## Water-soluble metabolites in human serum across COVID-19 severity groups and SARS-CoV-2-negative patients (ion chromatography–Orbitrap)

Leftover serum from people given SARS-CoV-2 RT-PCR tests at two Japanese hospitals in 2020 was profiled for polar metabolites by ion chromatography with high-resolution mass spectrometry. Infected patients were sampled within five days of symptom onset and grouped by the course their illness later took: asymptomatic, mild (no pneumonia), moderate (pneumonia without ventilation or intensive care) or severe (ventilation, intensive care or death). The comparison group was patients who tested PCR-negative, not healthy volunteers. The study's question was whether early serum metabolites predict later severity.

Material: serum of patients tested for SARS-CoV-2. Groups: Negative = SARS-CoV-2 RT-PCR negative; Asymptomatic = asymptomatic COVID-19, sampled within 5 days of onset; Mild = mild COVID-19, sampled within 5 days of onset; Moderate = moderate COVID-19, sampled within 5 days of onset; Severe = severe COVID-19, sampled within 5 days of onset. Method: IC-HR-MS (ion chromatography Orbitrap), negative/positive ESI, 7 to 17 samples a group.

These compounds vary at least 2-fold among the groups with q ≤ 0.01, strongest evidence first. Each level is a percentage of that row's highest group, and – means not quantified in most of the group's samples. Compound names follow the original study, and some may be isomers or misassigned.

Lanthionine	Negative = 8, Asymptomatic = 5, Mild = 12, Moderate = 100, Severe = 32
Homocystine	Negative = 100, Asymptomatic = 70, Mild = 87, Moderate = 19, Severe = 14
gamma-Glutamyllysine	Negative = 1, Asymptomatic = 100, Mild = 86, Moderate = 86, Severe = 72
2-Succinylcysteine	Negative = 100, Asymptomatic = 54, Mild = 24, Moderate = 65, Severe = 70
N-Acetylglucosamine 1-phosphate	Negative = 10, Asymptomatic = 70, Mild = 100, Moderate = 39, Severe = 41
gamma-Glutamylhomocysteine	Negative = 75, Asymptomatic = 100, Mild = 8, Moderate = 73, Severe = 21
gamma-Glutamyltyrosine	Negative = 100, Asymptomatic = 41, Mild = 26, Moderate = 59, Severe = 49
Dihydrouracil	Negative = 59, Asymptomatic = 35, Mild = 29, Moderate = 100, Severe = 79
Pyridoxal 5'-phosphate	Negative = 100, Asymptomatic = 85, Mild = 24, Moderate = 20, Severe = 15
gamma-Glutamylmethionine	Negative = 38, Asymptomatic = 12, Mild = 16, Moderate = 100, Severe = 40
Deoxyuridine	Negative = 100, Asymptomatic = 69, Mild = 47, Moderate = 11, Severe = 18
gamma-Glutamyltryptophan	Negative = 100, Asymptomatic = 81, Mild = 31, Moderate = 87, Severe = 80
Ala-Ala	Negative = 22, Asymptomatic = 31, Mild = 37, Moderate = 100, Severe = 39
Ascorbic acid	Negative = 65, Asymptomatic = 36, Mild = 24, Moderate = 52, Severe = 100
Quinolinic acid	Negative = 49, Asymptomatic = 27, Mild = 35, Moderate = 77, Severe = 100
2-Oxobutyric acid	Negative = 21, Asymptomatic = 25, Mild = 24, Moderate = 49, Severe = 100
Phosphoethanolamine	Negative = 19, Asymptomatic = 88, Mild = 52, Moderate = 100, Severe = 59
5-Keto-gluconic acid	Negative = 100, Asymptomatic = 45, Mild = 29, Moderate = 66, Severe = 88
Nicotinic acid	Negative = 55, Asymptomatic = 30, Mild = 38, Moderate = 82, Severe = 100
2-Oxoglutaric acid	Negative = 79, Asymptomatic = 37, Mild = 33, Moderate = 69, Severe = 100
Glucuronic acid	Negative = 86, Asymptomatic = 51, Mild = 36, Moderate = 68, Severe = 100
Fructose 6-phosphate	Negative = 30, Asymptomatic = 58, Mild = 59, Moderate = 100, Severe = 57
gamma-Glutamylglutamic acid	Negative = 100, Asymptomatic = 33, Mild = 23, Moderate = 55, Severe = 49
3-Phosphoglyceric acid or 2-Phosphoglyceric acid	Negative = 20, Asymptomatic = 52, Mild = 59, Moderate = 100, Severe = 19
gamma-Glutamylarginine	Negative = 100, Asymptomatic = 89, Mild = 64, Moderate = 46, Severe = 63
4-Hydroxyproline	Negative = 100, Asymptomatic = 63, Mild = 60, Moderate = 55, Severe = 37
Ophthalmic acid	Negative = 100, Asymptomatic = 54, Mild = 56, Moderate = 35, Severe = 28
3-Hydroxyisovaleric acid	Negative = 49, Asymptomatic = 52, Mild = 52, Moderate = 79, Severe = 100
gamma-Glutamylcitrulline	Negative = 100, Asymptomatic = 85, Mild = 62, Moderate = 54, Severe = 43
Cyclic FMN	Negative = 99, Asymptomatic = 100, Mild = 31, Moderate = 48, Severe = 35
Asp-Asp-Gly	Negative = 100, Asymptomatic = 56, Mild = 31, Moderate = 65, Severe = 48
Glyceric acid	Negative = 43, Asymptomatic = 55, Mild = 100, Moderate = 60, Severe = 45
Galactose 1-phosphate	Negative = 42, Asymptomatic = 100, Mild = 84, Moderate = 63, Severe = 75

Pyridoxal 5'-phosphate, the active form of vitamin B6, is highest in PCR-negative and asymptomatic patients and much lower in the mild, moderate and severe groups. Deoxyuridine follows a similar downward pattern. 2-Oxobutyric acid, which is made when threonine is deaminated, and the tryptophan catabolite quinolinic acid are both highest in patients who went on to severe disease. Patients were not excluded for comorbidities, and the moderate and severe groups include more men.